Phosphorylation sites in human HEK293T cells expressing TurboID-tagged LRRK1 or LRRK2, with and without kinase inhibitors (rows 1–257 of 514)

HEK293T cells expressed TurboID biotin ligase alone, or fused to LRRK1 or LRRK2. These are related Roco-family kinases that phosphorylate Rab GTPases, and LRRK2 is linked to Parkinson's disease. Some LRRK2 cells were treated with MLi-2, a selective LRRK2 kinase inhibitor, and some LRRK1 cells with IN04, a small molecule the study uses to inhibit LRRK1. Phosphopeptides were enriched on TiO2 from whole-cell lysates and measured by label-free DIA mass spectrometry.

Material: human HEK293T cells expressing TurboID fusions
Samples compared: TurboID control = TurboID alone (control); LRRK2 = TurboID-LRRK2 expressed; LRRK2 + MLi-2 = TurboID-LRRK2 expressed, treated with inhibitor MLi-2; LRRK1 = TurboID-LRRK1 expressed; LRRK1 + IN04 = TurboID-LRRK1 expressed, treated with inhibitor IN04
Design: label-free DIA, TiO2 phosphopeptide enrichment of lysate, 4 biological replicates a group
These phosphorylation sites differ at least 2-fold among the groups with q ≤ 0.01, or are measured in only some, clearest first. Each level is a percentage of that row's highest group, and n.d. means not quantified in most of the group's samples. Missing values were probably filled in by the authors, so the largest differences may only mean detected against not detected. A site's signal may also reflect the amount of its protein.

| gene name | site | accession | TurboID control | LRRK2 | LRRK2 + MLi-2 | LRRK1 | LRRK1 + IN04 |
| --- | --- | --- | --- | --- | --- | --- | --- |
| YBX1 | T7 | YBX1_T7 | 61 | 100 | 42 | <1 | 31 |
| TTLL12 | S16 | TTLL12_S16 | 87 | 100 | <1 | <1 | 99 |
| TP53 | S314 | TP53_S314 | 77 | 99 | 100 | 86 | <1 |
| RSL1D1 | S361 | RSL1D1_S361 | 100 | 91 | <1 | 78 | 74 |
| EIF3B | S83 | EIF3B_S83 | <1 | 73 | 34 | 46 | 100 |
| LARP4 | S597 | LARP4_S597 | 100 | <1 | 86 | 19 | 20 |
| RSL1D1 | T358 | RSL1D1_T358 | <1 | <1 | 100 | <1 | <1 |
| DNMT1 | S953 | DNMT1_S953 | 54 | 98 | 100 | <1 | 59 |
| SF3B1 | T267 | SF3B1_T267 | 61 | <1 | 100 | 39 | 42 |
| LRRK2 | S910 | LRRK2_S910 | <1 | 100 | 8 | <1 | <1 |
| BABAM1 | S8 | BABAM1_S8 | 100 | 82 | 93 | 59 | 1 |
| VPS51 | S10 | VPS51_S10 | 31 | <1 | 46 | 100 | <1 |
| CAP1 | S308 | CAP1_S308 | 100 | 99 | 97 | 80 | 2 |
| TPD52L2 | S19 | TPD52L2_S19 | 84 | <1 | 53 | 100 | <1 |
| JPT1 | T54 | JPT1_T54 | 66 | 100 | 65 | 59 | 2 |
| ZHX3 | S946 | ZHX3_S946 | 86 | 100 | 3 | 84 | 85 |
| TBC1D10B | S658 | TBC1D10B_S658 | 3 | 98 | 100 | 2 | 93 |
| TP53BP1 | S105 | TP53BP1_S105 | 100 | 1 | 39 | <1 | 86 |
| PATL1 | S184 | PATL1_S184 | 68 | 84 | <1 | 100 | 86 |
| L3MBTL3 | S608 | L3MBTL3_S608 | 72 | 2 | 100 | 36 | 76 |
| WDR62 | S33 | WDR62_S33 | 59 | 4 | 1 | 58 | 100 |
| PDLIM1 | S152 | PDLIM1_S152 | <1 | 2 | <1 | 100 | <1 |
| POU2F1 | T445 | POU2F1_T445 | 1 | 100 | 4 | 2 | 1 |
| ATXN2L | S424 | ATXN2L_S424 | 4 | 2 | 78 | 73 | 100 |
| LRRK2 | S935 | LRRK2_S935 | 1 | 100 | 4 | <1 | <1 |
| TUBA1B | S48 | TUBA1B_S48 | 6 | 65 | 2 | 62 | 100 |
| KTN1 | S77 | KTN1_S77 | 100 | 56 | 1 | 69 | 3 |
| NACA | T2024 | NACA_T2024 | 100 | <1 | 1 | <1 | <1 |
| CRTC2 | S623 | CRTC2_S623 | 100 | 2 | 2 | 43 | 52 |
| MAP1S | S731 | MAP1S_S731 | 3 | 96 | <1 | 100 | 3 |
| VCP | S718 | VCP_S718 | 1 | 98 | 100 | 70 | 3 |
| ROBO1 | S940 | ROBO1_S940 | 66 | 2 | 1 | 89 | 100 |
| ACTB | Y362 | ACTB_Y362 | 100 | 5 | <1 | <1 | <1 |
| YBX3 | S370 | YBX3_S370 | 100 | <1 | 53 | 53 | 64 |
| LRRFIP1 | S713 | LRRFIP1_S713 | 1 | 3 | 100 | 2 | 1 |
| SIN3B | S740 | SIN3B_S740 | 1 | 2 | 100 | 7 | <1 |
| MAVS | T321 | MAVS_T321 | 94 | 1 | 100 | 33 | 11 |
| YTHDC2 | S1223 | YTHDC2_S1223 | 48 | 2 | 90 | 72 | 100 |
| KHSRP | T234 | KHSRP_T234 | 68 | 3 | 100 | 45 | 86 |
| HAUS6 | S550 | HAUS6_S550 | 56 | 100 | 3 | 61 | 6 |
| PRKAR1A | T266 | PRKAR1A_T266 | 48 | 100 | 80 | 33 | <1 |
| VAMP3 | S11 | VAMP3_S11 | 100 | 86 | 5 | 85 | 93 |
| ACAT1 | S155 | ACAT1_S155 | 90 | 2 | 100 | 3 | 14 |
| NCAPD2 | S1333 | NCAPD2_S1333 | 100 | 3 | 1 | 3 | <1 |
| SLC23A2 | S81 | SLC23A2_S81 | 3 | 89 | 100 | 92 | 98 |
| PRRC2B | S907 | PRRC2B_S907 | 4 | <1 | 100 | 14 | 15 |
| LRRK2 | S973 | LRRK2_S973 | 3 | 100 | 48 | 2 | 2 |
| PRR12 | T1304 | PRR12_T1304 | 2 | 2 | <1 | 100 | 2 |
| PSMD10 | T170 | PSMD10_T170 | 100 | 2 | 85 | 54 | 3 |
| TCP1 | T339 | TCP1_T339 | 2 | 100 | 2 | 2 | 2 |
| TLE3 | S289 | TLE3_S289 | 100 | 2 | 5 | 97 | 7 |
| FUS | T297 | FUS_T297 | 3 | 1 | 100 | 66 | 2 |
| LMNB1 | T548 | LMNB1_T548 | 1 | 3 | 100 | 7 | 4 |
| CHD3 | S1605 | CHD3_S1605 | 2 | 100 | 3 | 1 | 45 |
| SON | T39 | SON_T39 | 9 | 81 | 2 | 68 | 100 |
| TACC1 | T608 | TACC1_T608 | 73 | 5 | 6 | 74 | 100 |
| AKAP1 | T75 | AKAP1_T75 | 8 | 1 | 72 | 7 | 100 |
| SRRM2 | S2438 | SRRM2_S2438 | 7 | 1 | 100 | 56 | 100 |
| TFDP2 | S24 | TFDP2_S24 | 1 | 13 | 63 | 14 | 100 |
| EPB41 | S560 | EPB41_S560 | 100 | 2 | 5 | 51 | 58 |
| EEF1A2 | Y418 | EEF1A2_Y418 | 100 | 58 | 14 | 6 | 93 |
| BCL2L13 | S429 | BCL2L13_S429 | 5 | 3 | 11 | 100 | 44 |
| MAP4 | T627 | MAP4_T627 | 2 | 97 | 100 | 8 | 81 |
| CXADR | T334 | CXADR_T334 | 84 | 3 | 86 | 100 | 4 |
| UBR4 | S2718 | UBR4_S2718 | 1 | 2 | 100 | 4 | 3 |
| PKN2 | T820 | PKN2_T820 | 3 | 5 | 5 | 6 | 100 |
| ATXN2 | S772 | ATXN2_S772 | 7 | 100 | 99 | 78 | 85 |
| PSPC1 | T483 | PSPC1_T483 | 5 | 83 | 84 | 77 | 100 |
| SHROOM1 | S133 | SHROOM1_S133 | 89 | 21 | 100 | 5 | 83 |
| CAST | S655 | CAST_S655 | 50 | 6 | 2 | 74 | 100 |
| SNIP1 | S52 | SNIP1_S52 | 84 | 2 | 100 | 79 | 2 |
| RPRD1A | S158 | RPRD1A_S158 | 2 | 22 | 3 | 100 | 3 |
| MAD1L1 | S428 | MAD1L1_S428 | 4 | 100 | 95 | 93 | 76 |
| FLII | S860 | FLII_S860 | 3 | 9 | 100 | 2 | 8 |
| PSMF1 | S252 | PSMF1_S252 | 7 | 100 | 72 | 60 | 81 |
| GPRIN1 | S229 | GPRIN1_S229 | 46 | 2 | 100 | 18 | 85 |
| OGFR | S579 | OGFR_S579 | 8 | 100 | 3 | 15 | 3 |
| PRRC2A | Y834 | PRRC2A_Y834 | 92 | 2 | 7 | 6 | 100 |
| TAF7 | S213 | TAF7_S213 | 100 | 5 | 5 | 7 | 6 |
| AGK | S326 | AGK_S326 | 100 | 7 | 5 | 37 | 1 |
| ZC3H11C | T763 | ZC3H11C_T763 | 3 | 4 | 100 | 2 | 1 |
| WASHC2A | S333 | WASHC2A_S333 | 81 | 100 | 4 | 89 | 65 |
| OBSL1 | S10 | OBSL1_S10 | 6 | 3 | 14 | 100 | 3 |
| GNL1 | T50 | GNL1_T50 | 100 | 44 | 94 | 79 | 2 |
| DCP1A | T328 | DCP1A_T328 | 100 | 6 | 5 | 3 | 77 |
| SRFBP1 | S208 | SRFBP1_S208 | 3 | 88 | 100 | 75 | 6 |
| PATL1 | T178 | PATL1_T178 | 3 | 1 | 2 | 100 | 1 |
| PRKCD | Y514 | PRKCD_Y514 | 7 | 2 | 61 | 100 | 7 |
| SNRNP200 | Y1340 | SNRNP200_Y1340 | 2 | 100 | 3 | 1 | 4 |
| MBD1 | S297 | MBD1_S297 | 5 | 18 | 100 | 49 | 3 |
| TNKS1BP1 | S1029 | TNKS1BP1_S1029 | 4 | 97 | 3 | 76 | 100 |
| AHNAK | S177 | AHNAK_S177 | 76 | 6 | 84 | 73 | 100 |
| KLC4 | S590 | KLC4_S590 | 1 | 78 | 100 | 93 | 85 |
| SACS | S4264 | SACS_S4264 | 3 | 4 | 8 | 100 | 3 |
| CTTN | Y421 | CTTN_Y421 | 100 | 3 | 8 | 80 | 91 |
| CLPB | S200 | CLPB_S200 | 3 | 13 | 100 | 35 | 4 |
| GPKOW | S35 | GPKOW_S35 | 100 | 60 | <1 | 51 | 44 |
| TRMT1L | T98 | TRMT1L_T98 | 100 | 2 | 71 | 45 | 7 |
| SMCR8 | S489 | SMCR8_S489 | 4 | 73 | 89 | 4 | 100 |
| ARID1A | S772 | ARID1A_S772 | 79 | 87 | 4 | 100 | 89 |
| DSN1 | S58 | DSN1_S58 | 86 | 1 | 100 | 81 | 84 |
| PPFIBP1 | S466 | PPFIBP1_S466 | 100 | 8 | 2 | 31 | 43 |
| NASP | S751 | NASP_S751 | 86 | 4 | 2 | 100 | 81 |
| PAXX | T145 | PAXX_T145 | 69 | 100 | 42 | 15 | 4 |
| CAD | S1928 | CAD_S1928 | 57 | 100 | 6 | 63 | 47 |
| RAB3IL1 | S179 | RAB3IL1_S179 | 4 | 100 | 8 | 85 | 73 |
| CNN2 | T252 | CNN2_T252 | 2 | 4 | 2 | 100 | 6 |
| ZBTB7A | S526 | ZBTB7A_S526 | 53 | 100 | 3 | 65 | 69 |
| IRF2BP2 | S406 | IRF2BP2_S406 | 100 | 2 | 2 | 5 | 60 |
| LRWD1 | S259 | LRWD1_S259 | 4 | 100 | 50 | 72 | 72 |
| TANC2 | S1977 | TANC2_S1977 | 4 | 100 | 3 | 57 | 69 |
| ACBD3 | Y293 | ACBD3_Y293 | 100 | 84 | 66 | 2 | 59 |
| NEDD4L | S446 | NEDD4L_S446 | 100 | 2 | 7 | 13 | 8 |
| TMEM230 | S24 | TMEM230_S24 | 87 | 1 | 16 | 81 | 100 |
| LARP4B | S736 | LARP4B_S736 | 37 | 4 | 100 | 4 | 2 |
| BAG3 | S289 | BAG3_S289 | 9 | 6 | 22 | 99 | 100 |
| ZDHHC5 | S307 | ZDHHC5_S307 | 4 | 23 | 100 | 2 | 49 |
| ADCY6 | T56 | ADCY6_T56 | 97 | 100 | 99 | 7 | 3 |
| UBE4B | S105 | UBE4B_S105 | 52 | 32 | 4 | 55 | 100 |
| DDX47 | T11 | DDX47_T11 | 100 | 2 | 75 | 100 | 8 |
| EIF4ENIF1 | S77 | EIF4ENIF1_S77 | 75 | 3 | 100 | 98 | 11 |
| CAMSAP1 | S1080 | CAMSAP1_S1080 | 100 | 2 | 90 | 83 | 87 |
| BAP18 | S36 | BAP18_S36 | 10 | 100 | 2 | 50 | 61 |
| RAD23A | T200 | RAD23A_T200 | 88 | 100 | 2 | 89 | 90 |
| RNF213 | S2273 | RNF213_S2273 | 99 | 100 | 66 | 98 | 2 |
| ZNF644 | T165 | ZNF644_T165 | 72 | 78 | 100 | 7 | 66 |
| CFL2 | S3 | CFL2_S3 | 84 | 100 | 6 | 82 | 2 |
| PAXBP1 | T150 | PAXBP1_T150 | 73 | 100 | 57 | 6 | 73 |
| ATP2B1 | S1139 | ATP2B1_S1139 | 8 | 2 | 100 | 6 | 2 |
| TRIP10 | S72 | TRIP10_S72 | 20 | 100 | 16 | 12 | 2 |
| ZNF318 | S1238 | ZNF318_S1238 | 42 | 30 | 100 | 6 | 4 |
| MORC2 | T864 | MORC2_T864 | 1 | 85 | 78 | 86 | 100 |
| AKAP1 | S73 | AKAP1_S73 | 100 | 8 | 68 | 80 | 62 |
| LRRK1 | S1246 | LRRK1_S1246 | 30 | 7 | 4 | 88 | 100 |
| RRP1 | S291 | RRP1_S291 | 62 | 100 | 57 | 4 | 3 |
| PTBP3 | S159 | PTBP3_S159 | 32 | 5 | 100 | 2 | 5 |
| BAG3 | S386 | BAG3_S386 | 59 | 55 | 2 | 71 | 100 |
| CAMSAP3 | S468 | CAMSAP3_S468 | 57 | 20 | 5 | 12 | 100 |
| PBXIP1 | S43 | PBXIP1_S43 | 100 | 91 | 94 | 63 | 2 |
| CXADR | S332 | CXADR_S332 | 1 | 61 | 100 | 53 | 43 |
| SPAG9 | S185 | SPAG9_S185 | 5 | 9 | 100 | 6 | 3 |
| PPP2R5D | T33 | PPP2R5D_T33 | 97 | 2 | 74 | 59 | 100 |
| TRAFD1 | S409 | TRAFD1_S409 | 2 | 6 | 100 | 2 | 2 |
| SRFBP1 | S367 | SRFBP1_S367 | 3 | 95 | 10 | 57 | 100 |
| PRKD2 | Y717 | PRKD2_Y717 | 100 | 3 | 66 | 5 | 2 |
| AHNAK | S5749 | AHNAK_S5749 | 8 | 3 | 100 | 3 | 4 |
| VPS13C | Y1686 | VPS13C_Y1686 | 100 | 4 | 5 | 48 | 3 |
| ILF2 | S341 | ILF2_S341 | 5 | 5 | 2 | 4 | 100 |
| WDR44 | S403 | WDR44_S403 | 44 | 38 | 1 | 35 | 100 |
| EIF3A | S881 | EIF3A_S881 | 71 | 5 | 100 | 82 | 57 |
| AHNAK | S210 | AHNAK_S210 | 100 | 5 | 84 | 57 | 3 |
| HSPA4 | S647 | HSPA4_S647 | 3 | 48 | 44 | 54 | 100 |
| WIPI2 | S413 | WIPI2_S413 | 69 | 100 | 83 | 76 | 2 |
| CHAF1A | T259 | CHAF1A_T259 | 51 | 54 | 100 | 2 | 73 |
| PCF11 | S487 | PCF11_S487 | 11 | 80 | 100 | 6 | 4 |
| PSMD1 | T270 | PSMD1_T270 | 3 | 4 | 2 | 4 | 100 |
| PPME1 | S22 | PPME1_S22 | 4 | 41 | 12 | 100 | 87 |
| ACIN1 | T563 | ACIN1_T563 | 100 | 3 | 50 | 62 | 11 |
| ACTB | Y53 | ACTB_Y53 | 100 | 84 | 46 | 5 | 5 |
| MDN1 | S4010 | MDN1_S4010 | 5 | 4 | 100 | 3 | 5 |
| RABGEF1 | S132 | RABGEF1_S132 | 82 | 64 | 40 | 100 | 3 |
| H1-2 | S2 | H1-2_S2 | 88 | 94 | 98 | 100 | 2 |
| SNTB2 | S395 | SNTB2_S395 | 13 | 100 | 3 | 87 | 21 |
| CHAF1A | S65 | CHAF1A_S65 | 91 | 80 | 8 | 93 | 100 |
| GTSE1 | S592 | GTSE1_S592 | 74 | 4 | 100 | 67 | 19 |
| ECHS1 | S210 | ECHS1_S210 | 3 | 30 | 100 | 36 | 26 |
| PSMA3 | S250 | PSMA3_S250 | 41 | 3 | 3 | 55 | 100 |
| EML4 | S144 | EML4_S144 | 75 | 97 | 2 | 100 | 87 |
| RBM33 | S951 | RBM33_S951 | 17 | 4 | 100 | 92 | 68 |
| KPNB1 | T738 | KPNB1_T738 | 100 | 57 | 66 | 74 | 2 |
| KMT2B | S857 | KMT2B_S857 | 2 | 5 | 100 | 9 | 4 |
| MICALL1 | S484 | MICALL1_S484 | 6 | 9 | 100 | 4 | 65 |
| QRICH1 | Y337 | QRICH1_Y337 | 7 | 8 | 100 | 99 | 71 |
| KPNA3 | S447 | KPNA3_S447 | 7 | 10 | 5 | 54 | 100 |
| RANBP9 | S477 | RANBP9_S477 | 38 | 5 | 6 | 10 | 100 |
| PROSER2 | S311 | PROSER2_S311 | 96 | 10 | 6 | 100 | 93 |
| ANKS1A | S663 | ANKS1A_S663 | 10 | 76 | 62 | 78 | 100 |
| SMARCA5 | S66 | SMARCA5_S66 | 2 | 100 | 90 | 82 | 73 |
| CEP170 | T1499 | CEP170_T1499 | 27 | 2 | 37 | 19 | 100 |
| PPFIA1 | S239 | PPFIA1_S239 | 88 | 100 | 10 | 89 | 86 |
| ERRFI1 | S251 | ERRFI1_S251 | 4 | 89 | 4 | 88 | 100 |
| SLC4A7 | S400 | SLC4A7_S400 | 5 | 13 | 89 | 100 | 99 |
| PDLIM1 | S130 | PDLIM1_S130 | 6 | 100 | 3 | 85 | 82 |
| WEE1 | S137 | WEE1_S137 | 67 | 3 | 100 | 87 | 92 |
| AKAP10 | S187 | AKAP10_S187 | 89 | 2 | 100 | 66 | 99 |
| TRIM28 | T541 | TRIM28_T541 | 91 | 74 | 3 | 89 | 100 |
| RPS6 | T241 | RPS6_T241 | 100 | 14 | 67 | 13 | 6 |
| NOCT | S298 | NOCT_S298 | 2 | 100 | 84 | 73 | 98 |
| EIF4EBP1 | S101 | EIF4EBP1_S101 | 8 | 3 | 3 | 5 | 100 |
| ZNF687 | S183 | ZNF687_S183 | 82 | 2 | 65 | 100 | 79 |
| ROBO1 | T942 | ROBO1_T942 | 84 | 100 | 72 | 61 | 2 |
| LSM5 | S10 | LSM5_S10 | 100 | 73 | 4 | 9 | 43 |
| FOXK2 | S428 | FOXK2_S428 | 3 | 90 | 100 | 77 | 85 |
| KDM5C | S301 | KDM5C_S301 | 11 | 100 | 17 | 59 | 3 |
| PRPF40B | S764 | PRPF40B_S764 | 84 | 11 | 5 | 86 | 100 |
| SRRM2 | S1010 | SRRM2_S1010 | 26 | 100 | 5 | 5 | 12 |
| OSBP | S379 | OSBP_S379 | 70 | 5 | 100 | 56 | 75 |
| COPG2 | T323 | COPG2_T323 | 4 | 91 | 100 | 28 | 45 |
| SPACDR | S225 | SPACDR_S225 | 3 | 100 | 90 | 92 | 80 |
| EIF4EBP1 | T41 | EIF4EBP1_T41 | 86 | 6 | 5 | 100 | 4 |
| PRRC2A | T825 | PRRC2A_T825 | 3 | 89 | 62 | 86 | 100 |
| RPL27 | S39 | RPL27_S39 | 100 | 12 | 2 | 12 | 13 |
| CEP170 | S845 | CEP170_S845 | 62 | 5 | 46 | 3 | 100 |
| ZC3H4 | S1114 | ZC3H4_S1114 | 2 | 100 | 86 | 65 | 85 |
| CDCA3 | T70 | CDCA3_T70 | 12 | 8 | 100 | 3 | 5 |
| CLIP1 | S195 | CLIP1_S195 | 100 | 17 | 4 | 81 | 79 |
| SF3B1 | Y474 | SF3B1_Y474 | 64 | 70 | 100 | 7 | 28 |
| NCOA2 | S771 | NCOA2_S771 | 73 | 100 | 79 | 52 | 7 |
| DOCK7 | Y859 | DOCK7_Y859 | 3 | 100 | 24 | 5 | 18 |
| KCTD15 | S31 | KCTD15_S31 | 6 | 100 | 75 | 90 | 5 |
| PRRC2C | S1962 | PRRC2C_S1962 | 79 | 100 | 85 | 15 | 7 |
| TBC1D10B | T697 | TBC1D10B_T697 | 9 | 87 | 81 | 73 | 100 |
| ARIH1 | T502 | ARIH1_T502 | 100 | 71 | 12 | 65 | 100 |
| SEPTIN9 | T42 | SEPTIN9_T42 | 82 | 85 | 3 | 100 | 8 |
| CCDC6 | T427 | CCDC6_T427 | 100 | 3 | 2 | 8 | 2 |
| PSEN1 | S367 | PSEN1_S367 | 3 | 4 | 100 | 20 | 98 |
| STRN | S373 | STRN_S373 | 5 | 19 | 88 | 6 | 100 |
| PALLD | S1101 | PALLD_S1101 | 8 | 12 | 100 | 2 | 24 |
| RTN4 | S181 | RTN4_S181 | 69 | 61 | 100 | 36 | 2 |
| STIM1 | S618 | STIM1_S618 | 81 | 2 | 77 | 73 | 100 |
| GPRIN1 | S73 | GPRIN1_S73 | 11 | 3 | 100 | 64 | 48 |
| HSPA5 | T453 | HSPA5_T453 | 100 | 9 | 3 | 15 | 3 |
| HSF1 | S314 | HSF1_S314 | 100 | 13 | 9 | 5 | 100 |
| ZC3HC1 | T28 | ZC3HC1_T28 | 100 | 5 | 14 | 74 | 12 |
| CCAR2 | T495 | CCAR2_T495 | 2 | 86 | 100 | 60 | 49 |
| STMN1 | S4 | STMN1_S4 | 100 | 9 | 4 | 61 | 4 |
| GTF3C1 | S1856 | GTF3C1_S1856 | 100 | 72 | 2 | 62 | 76 |
| CCNYL1 | S344 | CCNYL1_S344 | 96 | 87 | 3 | 99 | 100 |
| RAB7A | S72 | RAB7A_S72 | 7 | 7 | 8 | 100 | 94 |
| MDC1 | S780 | MDC1_S780 | 3 | 96 | 72 | 100 | 80 |
| CRKL | Y207 | CRKL_Y207 | 100 | 3 | 84 | 84 | 79 |
| EXOC1 | S520 | EXOC1_S520 | 100 | 5 | 21 | 14 | 38 |
| MYBBP1A | T1239 | MYBBP1A_T1239 | 50 | 6 | 22 | 64 | 100 |
| ESPL1 | S1126 | ESPL1_S1126 | 89 | 17 | 100 | 68 | 6 |
| HTATSF1 | Y650 | HTATSF1_Y650 | 78 | 7 | 38 | 100 | 4 |
| RBM15B | S267 | RBM15B_S267 | 78 | 3 | 100 | 53 | 89 |
| PHACTR4 | S344 | PHACTR4_S344 | 3 | 5 | 4 | 5 | 100 |
| FOXK1 | S249 | FOXK1_S249 | 43 | 11 | 6 | 36 | 100 |
| RBMX | S88 | RBMX_S88 | 40 | 3 | 100 | 41 | 64 |
| SSB | T379 | SSB_T379 | 30 | 4 | 15 | 4 | 100 |
| GORASP2 | T415 | GORASP2_T415 | 100 | 86 | 3 | 73 | 83 |
| DYNC1H1 | S4368 | DYNC1H1_S4368 | 8 | 92 | 100 | 77 | 73 |
| ZFHX3 | T428 | ZFHX3_T428 | 100 | 10 | 33 | 3 | 19 |
| RAB11FIP5 | T438 | RAB11FIP5_T438 | 3 | 87 | 84 | 100 | 68 |
| ARID1A | S1754 | ARID1A_S1754 | 3 | 100 | 9 | 8 | 7 |
| GOLGA2 | S37 | GOLGA2_S37 | 100 | 4 | 7 | 9 | 35 |
| TTC28 | S28 | TTC28_S28 | 4 | 100 | 83 | 83 | 89 |
| BOD1L1 | S2964 | BOD1L1_S2964 | 9 | 68 | 100 | 84 | 82 |
| LATS1 | T616 | LATS1_T616 | 10 | 100 | 8 | 4 | 3 |
| BAG6 | S1081 | BAG6_S1081 | 67 | 3 | 100 | 79 | 99 |
| HDLBP | S31 | HDLBP_S31 | 85 | 80 | 3 | 100 | 95 |
| DOCK7 | S2129 | DOCK7_S2129 | 10 | 100 | 13 | 3 | 25 |
| GLCCI1 | S79 | GLCCI1_S79 | 10 | 100 | 5 | 12 | 7 |
| PRRC2B | S558 | PRRC2B_S558 | 5 | 13 | 100 | 95 | 4 |
| CHAF1A | S310 | CHAF1A_S310 | 100 | 26 | 4 | 5 | 45 |
| AIMP1 | T100 | AIMP1_T100 | 7 | 100 | 13 | 83 | 10 |
| CEP43 | S152 | CEP43_S152 | 100 | 4 | 10 | 10 | 14 |

The well-known LRRK2 sites S910 and S935 are highest in cells expressing TurboID-LRRK2 and fall close to background with MLi-2, the expected loss of these inhibitor-sensitive marks. Their peak partly reflects the LRRK2 fusion being overexpressed, since endogenous LRRK2 is scarce in HEK293T cells. Many other sites differ in only one group and should be read with caution.